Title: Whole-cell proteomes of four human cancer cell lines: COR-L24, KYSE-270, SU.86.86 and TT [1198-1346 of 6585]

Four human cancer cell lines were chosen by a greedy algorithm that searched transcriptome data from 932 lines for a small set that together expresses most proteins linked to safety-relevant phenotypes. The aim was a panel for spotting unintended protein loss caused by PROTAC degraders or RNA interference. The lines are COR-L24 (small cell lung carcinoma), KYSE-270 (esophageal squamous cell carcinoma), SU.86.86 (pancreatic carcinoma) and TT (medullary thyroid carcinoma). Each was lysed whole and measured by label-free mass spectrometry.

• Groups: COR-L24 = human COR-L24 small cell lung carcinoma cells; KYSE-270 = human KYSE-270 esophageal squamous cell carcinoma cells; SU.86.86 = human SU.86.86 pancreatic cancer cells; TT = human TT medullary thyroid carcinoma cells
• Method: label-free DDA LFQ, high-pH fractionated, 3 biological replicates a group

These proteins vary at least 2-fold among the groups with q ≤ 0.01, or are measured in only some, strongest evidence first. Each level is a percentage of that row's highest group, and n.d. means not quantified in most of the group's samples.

• Transcriptional-regulating factor 1 (TRERF1); COR-L24 = n.d., KYSE-270 = 100, SU.86.86 = 94, TT = 3
• Ribosomal RNA processing protein 1 homolog B (RRP1B); COR-L24 = 19, KYSE-270 = 100, SU.86.86 = 68, TT = 21
• Synaptotagmin-like protein 1 (SYTL1); COR-L24 = 17, KYSE-270 = 5, SU.86.86 = 100, TT = 68
• Amyloid beta precursor protein binding family B member 1 (APBB1); COR-L24 = 100, KYSE-270 = 29, SU.86.86 = 10, TT = 22
• Acid ceramidase (ASAH1); COR-L24 = 11, KYSE-270 = 40, SU.86.86 = 100, TT = 33
• Laminin subunit gamma-1 (LAMC1); COR-L24 = 19, KYSE-270 = 100, SU.86.86 = 51, TT = 21
• Calsyntenin-1 (CLSTN1); COR-L24 = 30, KYSE-270 = 51, SU.86.86 = 100, TT = 5
• Interleukin-10 receptor subunit beta (IL10RB); COR-L24 = 100, KYSE-270 = 5, SU.86.86 = 4, TT = n.d.
• Suppressor of SWI4 1 homolog (PPAN); COR-L24 = 13, KYSE-270 = 100, SU.86.86 = 23, TT = 12
• Melanotransferrin (MELTF); COR-L24 = 17, KYSE-270 = 49, SU.86.86 = 100, TT = 15
• Oxysterol-binding protein-related protein 6 (OSBPL6); COR-L24 = 100, KYSE-270 = 6, SU.86.86 = n.d., TT = n.d.
• Neurexin-1 (NRXN1); COR-L24 = 41, KYSE-270 = 4, SU.86.86 = 8, TT = 100
• Esterase OVCA2 (OVCA2); COR-L24 = 100, KYSE-270 = 7, SU.86.86 = 53, TT = 57
• Glutamate--cysteine ligase catalytic subunit (GCLC); COR-L24 = 29, KYSE-270 = 11, SU.86.86 = 29, TT = 100
• Sodium-independent sulfate anion transporter (SLC26A11); COR-L24 = 100, KYSE-270 = 6, SU.86.86 = n.d., TT = 43
• Dual specificity mitogen-activated protein kinase kinase 2 (MAP2K2); COR-L24 = 91, KYSE-270 = 12, SU.86.86 = 12, TT = 100
• Mitochondrial basic amino acids transporter (SLC25A29); COR-L24 = 17, KYSE-270 = 100, SU.86.86 = 15, TT = 9
• WD repeat domain phosphoinositide-interacting protein 2 (WIPI2); COR-L24 = 100, KYSE-270 = 33, SU.86.86 = 9, TT = 44
• Bis(monoacylglycero)phosphate synthase CLN5 (CLN5); COR-L24 = 4, KYSE-270 = 27, SU.86.86 = 41, TT = 100
• Asparagine synthetase [glutamine-hydrolyzing] (ASNS); COR-L24 = 100, KYSE-270 = 15, SU.86.86 = 27, TT = 16
• RNA-binding protein Musashi homolog 1 (MSI1); COR-L24 = 25, KYSE-270 = 100, SU.86.86 = 7, TT = 53
• U3 small nucleolar RNA-associated protein NOL7 (NOL7); COR-L24 = 14, KYSE-270 = 100, SU.86.86 = 77, TT = 18
• Beta-1,4-galactosyltransferase 1 (B4GALT1); COR-L24 = 5, KYSE-270 = 100, SU.86.86 = 42, TT = n.d.
• Syntaxin-binding protein 1 (STXBP1); COR-L24 = 100, KYSE-270 = 17, SU.86.86 = 15, TT = 67
• STE20/SPS1-related proline-alanine-rich protein kinase (STK39); COR-L24 = 100, KYSE-270 = 3, SU.86.86 = 15, TT = 49
• RNA cytidine acetyltransferase (NAT10); COR-L24 = 15, KYSE-270 = 100, SU.86.86 = 78, TT = 24
• Sodium-coupled neutral amino acid symporter 2 (SLC38A2); COR-L24 = 100, KYSE-270 = 11, SU.86.86 = 23, TT = 27
• D-2-hydroxyglutarate dehydrogenase, mitochondrial (D2HGDH); COR-L24 = 100, KYSE-270 = 2, SU.86.86 = 65, TT = 93
• Switch-associated protein 70 (SWAP70); COR-L24 = 82, KYSE-270 = 100, SU.86.86 = 51, TT = 13
• Glycine amidinotransferase, mitochondrial (GATM); COR-L24 = 3, KYSE-270 = 9, SU.86.86 = 100, TT = n.d.
• Tyrosine-protein phosphatase non-receptor type 11 (PTPN11); COR-L24 = 100, KYSE-270 = 13, SU.86.86 = 29, TT = 65
• Peroxisomal trans-2-enoyl-CoA reductase (PECR); COR-L24 = 23, KYSE-270 = <1, SU.86.86 = 59, TT = 100
• Protein Shroom3 (SHROOM3); COR-L24 = 7, KYSE-270 = 100, SU.86.86 = 70, TT = 48
• Major facilitator superfamily domain-containing protein 10 (MFSD10); COR-L24 = 8, KYSE-270 = 21, SU.86.86 = 58, TT = 100
• Rab GTPase-binding effector protein 1 (RABEP1); COR-L24 = 100, KYSE-270 = 12, SU.86.86 = 13, TT = 48
• Transforming acidic coiled-coil-containing protein 1 (TACC1); COR-L24 = 16, KYSE-270 = 18, SU.86.86 = 100, TT = 23
• Guanine nucleotide-binding protein subunit alpha-11 (GNA11); COR-L24 = 73, KYSE-270 = 13, SU.86.86 = 41, TT = 100
• Heparanase (HPSE); COR-L24 = 14, KYSE-270 = 8, SU.86.86 = 22, TT = 100
• Cilia- and flagella-associated protein 36 (CFAP36); COR-L24 = 100, KYSE-270 = 9, SU.86.86 = n.d., TT = 3
• Adenine DNA glycosylase (MUTYH); COR-L24 = 52, KYSE-270 = 100, SU.86.86 = 10, TT = 5
• Mitogen-activated protein kinase 3 (MAPK3); COR-L24 = 15, KYSE-270 = 19, SU.86.86 = 17, TT = 100
• 4-hydroxyphenylpyruvate dioxygenase-like protein (HPDL); COR-L24 = 25, KYSE-270 = 100, SU.86.86 = 48, TT = 9
• Protein phosphatase 1L (PPM1L); COR-L24 = 39, KYSE-270 = 15, SU.86.86 = 5, TT = 100
• Adipogenesis regulatory factor (ADIRF); COR-L24 = 100, KYSE-270 = 2, SU.86.86 = 2, TT = n.d.
• Phosphoglycerate mutase 2 (PGAM2); COR-L24 = 8, KYSE-270 = n.d., SU.86.86 = n.d., TT = 100
• All-trans-retinol 13,14-reductase (RETSAT); COR-L24 = 11, KYSE-270 = 42, SU.86.86 = 100, TT = 22
• Cytosolic carboxypeptidase 1 (AGTPBP1); COR-L24 = 100, KYSE-270 = 11, SU.86.86 = 8, TT = 19
• Parathymosin (PTMS); COR-L24 = 91, KYSE-270 = 10, SU.86.86 = 8, TT = 100
• Calpain-5 (CAPN5); COR-L24 = 69, KYSE-270 = 100, SU.86.86 = 37, TT = 9
• UPF0729 protein C18orf32 (C18orf32); COR-L24 = 15, KYSE-270 = 6, SU.86.86 = n.d., TT = 100
• Secretogranin-1 (CHGB); COR-L24 = 12, KYSE-270 = n.d., SU.86.86 = n.d., TT = 100
• Protein SDA1 homolog (SDAD1); COR-L24 = 14, KYSE-270 = 68, SU.86.86 = 100, TT = 33
• Elongator complex protein 2 (ELP2); COR-L24 = 100, KYSE-270 = 65, SU.86.86 = 5, TT = 23
• Inositol-3-phosphate synthase 1 (ISYNA1); COR-L24 = 77, KYSE-270 = 20, SU.86.86 = 14, TT = 100
• Mitochondrial 2-oxodicarboxylate carrier (SLC25A21); COR-L24 = n.d., KYSE-270 = 14, SU.86.86 = 8, TT = 100
• Vang-like protein 1 (VANGL1); COR-L24 = 57, KYSE-270 = 76, SU.86.86 = 100, TT = 12
• Mitochondrial tRNA methylthiotransferase CDK5RAP1 (CDK5RAP1); COR-L24 = 32, KYSE-270 = 93, SU.86.86 = 100, TT = 15
• NADPH:adrenodoxin oxidoreductase, mitochondrial (FDXR); COR-L24 = 23, KYSE-270 = 100, SU.86.86 = 16, TT = 37
• SPATS2-like protein (SPATS2L); COR-L24 = n.d., KYSE-270 = 18, SU.86.86 = 100, TT = 10
• Carboxypeptidase M (CPM); COR-L24 = 98, KYSE-270 = 11, SU.86.86 = n.d., TT = 100
• Endothelial cell-selective adhesion molecule (ESAM); COR-L24 = 2, KYSE-270 = n.d., SU.86.86 = 100, TT = n.d.
• Secretagogin (SCGN); COR-L24 = 10, KYSE-270 = n.d., SU.86.86 = n.d., TT = 100
• Protein phosphatase 1 regulatory subunit 37 (PPP1R37); COR-L24 = 93, KYSE-270 = n.d., SU.86.86 = 6, TT = 100
• DDB1- and CUL4-associated factor 13 (DCAF13); COR-L24 = 14, KYSE-270 = 100, SU.86.86 = 79, TT = 23
• EF-hand domain-containing protein D2 (EFHD2); COR-L24 = 16, KYSE-270 = 30, SU.86.86 = 100, TT = 20
• Tyrosine-protein kinase Fer (FER); COR-L24 = 100, KYSE-270 = 3, SU.86.86 = n.d., TT = 33
• BICD family-like cargo adapter 2 (BICDL2); COR-L24 = n.d., KYSE-270 = 3, SU.86.86 = 100, TT = n.d.
• Cyanocobalamin reductase / alkylcobalamin dealkylase (MMACHC); COR-L24 = 100, KYSE-270 = 31, SU.86.86 = n.d., TT = 5
• Ankycorbin (RAI14); COR-L24 = 15, KYSE-270 = 42, SU.86.86 = 100, TT = 29
• Sorting nexin-8 (SNX8); COR-L24 = 100, KYSE-270 = 26, SU.86.86 = 64, TT = 8
• Phosphatidate cytidylyltransferase 1 (CDS1); COR-L24 = 34, KYSE-270 = 38, SU.86.86 = 100, TT = 6
• Solute carrier family 12 member 2 (SLC12A2); COR-L24 = 100, KYSE-270 = 55, SU.86.86 = 48, TT = 18
• Vesicle-associated membrane protein 3 (VAMP3); COR-L24 = 12, KYSE-270 = 100, SU.86.86 = 55, TT = 40
• Protein UXT (UXT); COR-L24 = 100, KYSE-270 = 8, SU.86.86 = 22, TT = 26
• Serine/threonine-protein kinase PAK 4 (PAK4); COR-L24 = 26, KYSE-270 = 16, SU.86.86 = 100, TT = 22
• Protein phosphatase 1A (PPM1A); COR-L24 = 69, KYSE-270 = 14, SU.86.86 = 16, TT = 100
• Ras association domain-containing protein 3 (RASSF3); COR-L24 = 8, KYSE-270 = 100, SU.86.86 = 6, TT = n.d.
• Protein O-glucosyltransferase 2 (POGLUT2); COR-L24 = 89, KYSE-270 = 100, SU.86.86 = 6, TT = 20
• Phosphoglucomutase-like protein 5 (PGM5); COR-L24 = 100, KYSE-270 = n.d., SU.86.86 = 8, TT = 16
• Egl nine homolog 1 (EGLN1); COR-L24 = 100, KYSE-270 = 8, SU.86.86 = 25, TT = 94
• Neurocalcin-delta (NCALD); COR-L24 = 7, KYSE-270 = n.d., SU.86.86 = 4, TT = 100
• Translocation protein SEC62 (SEC62); COR-L24 = 15, KYSE-270 = 64, SU.86.86 = 82, TT = 100
• Protein MTSS 1 (MTSS1); COR-L24 = 9, KYSE-270 = n.d., SU.86.86 = n.d., TT = 100
• Coiled-coil alpha-helical rod protein 1 (CCHCR1); COR-L24 = 100, KYSE-270 = 8, SU.86.86 = 2, TT = n.d.
• Ribosome biogenesis regulatory protein homolog (RRS1); COR-L24 = 16, KYSE-270 = 100, SU.86.86 = 69, TT = 28
• Proliferation marker protein Ki-67 (MKI67); COR-L24 = 32, KYSE-270 = 100, SU.86.86 = 78, TT = 19
• Ribosomal L1 domain-containing protein 1 (RSL1D1); COR-L24 = 16, KYSE-270 = 100, SU.86.86 = 77, TT = 34
• Prefoldin subunit 4 (PFDN4); COR-L24 = 100, KYSE-270 = 20, SU.86.86 = 15, TT = 61
• Transmembrane protein 201 (TMEM201); COR-L24 = 13, KYSE-270 = 100, SU.86.86 = 68, TT = 44
• Rho GTPase-activating protein 12 (ARHGAP12); COR-L24 = 100, KYSE-270 = 59, SU.86.86 = 11, TT = 65
• Bifunctional UDP-N-acetylglucosamine 2-epimerase/N-acetylmannosamine kinase (GNE); COR-L24 = 100, KYSE-270 = 5, SU.86.86 = 91, TT = 36
• Intraflagellar transport protein 122 homolog (IFT122); COR-L24 = 100, KYSE-270 = 8, SU.86.86 = n.d., TT = 3
• Ribosome biogenesis protein SLX9 homolog (SLX9); COR-L24 = 11, KYSE-270 = 100, SU.86.86 = 40, TT = 10
• Thioredoxin-like protein 1 (TXNL1); COR-L24 = 100, KYSE-270 = 26, SU.86.86 = 19, TT = 69
• Lipolysis-stimulated lipoprotein receptor (LSR); COR-L24 = 28, KYSE-270 = 39, SU.86.86 = 100, TT = 17
• PR domain zinc finger protein 2 (PRDM2); COR-L24 = 4, KYSE-270 = 100, SU.86.86 = 9, TT = 7
• Ubiquitin-associated domain-containing protein 2 (UBAC2); COR-L24 = 5, KYSE-270 = 100, SU.86.86 = 81, TT = 89
• Intermembrane lipid transfer protein VPS13D (VPS13D); COR-L24 = 6, KYSE-270 = 100, SU.86.86 = 4, TT = 7
• YEATS domain-containing protein 2 (YEATS2); COR-L24 = 50, KYSE-270 = 100, SU.86.86 = 33, TT = 2
• mRNA turnover protein 4 homolog (MRTO4); COR-L24 = 18, KYSE-270 = 93, SU.86.86 = 100, TT = 44
• Histone-lysine N-methyltransferase SMYD3 (SMYD3); COR-L24 = 36, KYSE-270 = 8, SU.86.86 = 13, TT = 100
• NAD(P)H dehydrogenase [quinone] 1 (NQO1); COR-L24 = n.d., KYSE-270 = 14, SU.86.86 = 100, TT = 53
• 2'-5'-oligoadenylate synthase 1 (OAS1); COR-L24 = 94, KYSE-270 = 4, SU.86.86 = 100, TT = 7
• Rho guanine nucleotide exchange factor 5 (ARHGEF5); COR-L24 = 25, KYSE-270 = 3, SU.86.86 = 3, TT = 100
• Glycerol kinase (GK/GK3); COR-L24 = 100, KYSE-270 = 44, SU.86.86 = 9, TT = 57
• Serine/threonine-protein kinase PAK 1 (PAK1); COR-L24 = 73, KYSE-270 = 15, SU.86.86 = 14, TT = 100
• Kelch-like protein 7 (KLHL7); COR-L24 = 7, KYSE-270 = 100, SU.86.86 = 33, TT = n.d.
• Copper-transporting ATPase 1 (ATP7A); COR-L24 = 62, KYSE-270 = 100, SU.86.86 = 4, TT = 74
• Transducin beta-like protein 3 (TBL3); COR-L24 = 20, KYSE-270 = 100, SU.86.86 = 71, TT = 18
• Cysteine protease ATG4B (ATG4B); COR-L24 = 100, KYSE-270 = 7, SU.86.86 = 6, TT = 48
• Ras-related protein Rap-2b (RAP2B); COR-L24 = 12, KYSE-270 = 93, SU.86.86 = 100, TT = 13
• Glycogenin-1 (GYG1); COR-L24 = 11, KYSE-270 = 56, SU.86.86 = 85, TT = 100
• Tubulin alpha chain-like 3 (TUBAL3); COR-L24 = 37, KYSE-270 = 4, SU.86.86 = 4, TT = 100
• Nuclear factor interleukin-3-regulated protein (NFIL3); COR-L24 = n.d., KYSE-270 = 100, SU.86.86 = 5, TT = n.d.
• 3'(2'),5'-bisphosphate nucleotidase 1 (BPNT1); COR-L24 = 19, KYSE-270 = 26, SU.86.86 = 15, TT = 100
• Hyaluronan mediated motility receptor (HMMR); COR-L24 = 19, KYSE-270 = 100, SU.86.86 = 99, TT = 9
• E3 ubiquitin-protein ligase MYCBP2 (MYCBP2); COR-L24 = 29, KYSE-270 = 10, SU.86.86 = 14, TT = 100
• Actin filament-associated protein 1 (AFAP1); COR-L24 = 86, KYSE-270 = 9, SU.86.86 = 100, TT = n.d.
• UBX domain-containing protein 6 (UBXN6); COR-L24 = 62, KYSE-270 = 6, SU.86.86 = 11, TT = 100
• Kinesin-like protein KIF3A (KIF3A); COR-L24 = 100, KYSE-270 = 9, SU.86.86 = 9, TT = 58
• U3 small nucleolar ribonucleoprotein protein IMP4 (IMP4); COR-L24 = 13, KYSE-270 = 100, SU.86.86 = 85, TT = 21
• Protein cholesin (CHLSN); COR-L24 = 16, KYSE-270 = 95, SU.86.86 = 100, TT = 67
• Erythroid differentiation-related factor 1 (EDRF1); COR-L24 = 85, KYSE-270 = 100, SU.86.86 = 7, TT = 24
• Beta-adrenergic receptor kinase 1 (GRK2); COR-L24 = 99, KYSE-270 = 12, SU.86.86 = 38, TT = 100
• Ras-related GTP-binding protein C (RRAGC); COR-L24 = 100, KYSE-270 = 13, SU.86.86 = 27, TT = 25
• Coiled-coil domain-containing protein 9B (CCDC9B); COR-L24 = 6, KYSE-270 = 68, SU.86.86 = 67, TT = 100
• Histone deacetylase 4 (HDAC4); COR-L24 = 100, KYSE-270 = n.d., SU.86.86 = 4, TT = 22
• Centrosomal protein of 97 kDa (CEP97); COR-L24 = 100, KYSE-270 = 14, SU.86.86 = n.d., TT = 11
• Interleukin-1 receptor-associated kinase 4 (IRAK4); COR-L24 = 100, KYSE-270 = n.d., SU.86.86 = n.d., TT = 5
• Little elongation complex subunit 1 (ICE1); COR-L24 = 4, KYSE-270 = 100, SU.86.86 = 6, TT = 7
• Golgi-associated plant pathogenesis-related protein 1 (GLIPR2); COR-L24 = 100, KYSE-270 = 65, SU.86.86 = 4, TT = n.d.
• Lipoprotein lipase (LPL); COR-L24 = 69, KYSE-270 = 100, SU.86.86 = 9, TT = 28
• Zinc finger protein 593 (ZNF593); COR-L24 = 10, KYSE-270 = 71, SU.86.86 = 100, TT = 39
• Aryl hydrocarbon receptor nuclear translocator (ARNT); COR-L24 = 88, KYSE-270 = 100, SU.86.86 = 7, TT = 73
• Xylosyltransferase 2 (XYLT2); COR-L24 = 29, KYSE-270 = 100, SU.86.86 = 17, TT = 5
• Tetraspanin-8 (TSPAN8); COR-L24 = n.d., KYSE-270 = 26, SU.86.86 = 4, TT = 100
• Syndetin (VPS50); COR-L24 = 100, KYSE-270 = 23, SU.86.86 = 15, TT = 60
• Butyrophilin subfamily 2 member A1 (BTN2A1); COR-L24 = n.d., KYSE-270 = 2, SU.86.86 = 25, TT = 100
• Supervillin (SVIL); COR-L24 = 18, KYSE-270 = 74, SU.86.86 = 100, TT = n.d.
• Ribosomal RNA-processing protein 7 homolog A (RRP7A); COR-L24 = 15, KYSE-270 = 74, SU.86.86 = 100, TT = 26
• Nicotinate phosphoribosyltransferase (NAPRT); COR-L24 = 14, KYSE-270 = n.d., SU.86.86 = 33, TT = 100
• Lysosomal cobalamin transporter ABCD4 (ABCD4); COR-L24 = 36, KYSE-270 = 100, SU.86.86 = 31, TT = 8
• Alpha/beta hydrolase domain-containing protein 17A (ABHD17A); COR-L24 = 100, KYSE-270 = 8, SU.86.86 = 22, TT = 81
• Mitochondrial-processing peptidase subunit alpha (PMPCA); COR-L24 = 17, KYSE-270 = 100, SU.86.86 = 41, TT = 20
• Arf-GAP with GTPase, ANK repeat and PH domain-containing protein 3 (AGAP3); COR-L24 = 100, KYSE-270 = 14, SU.86.86 = 15, TT = 21
• Metal regulatory transcription factor 1 (MTF1); COR-L24 = 100, KYSE-270 = 5, SU.86.86 = n.d., TT = n.d.
• ATP-dependent DNA helicase Q5 (RECQL5); COR-L24 = 12, KYSE-270 = 100, SU.86.86 = 30, TT = 7
• GPI inositol-deacylase (PGAP1); COR-L24 = 23, KYSE-270 = 3, SU.86.86 = 69, TT = 100
• HAUS augmin-like complex subunit 3 (HAUS3); COR-L24 = 100, KYSE-270 = 15, SU.86.86 = 4, TT = 5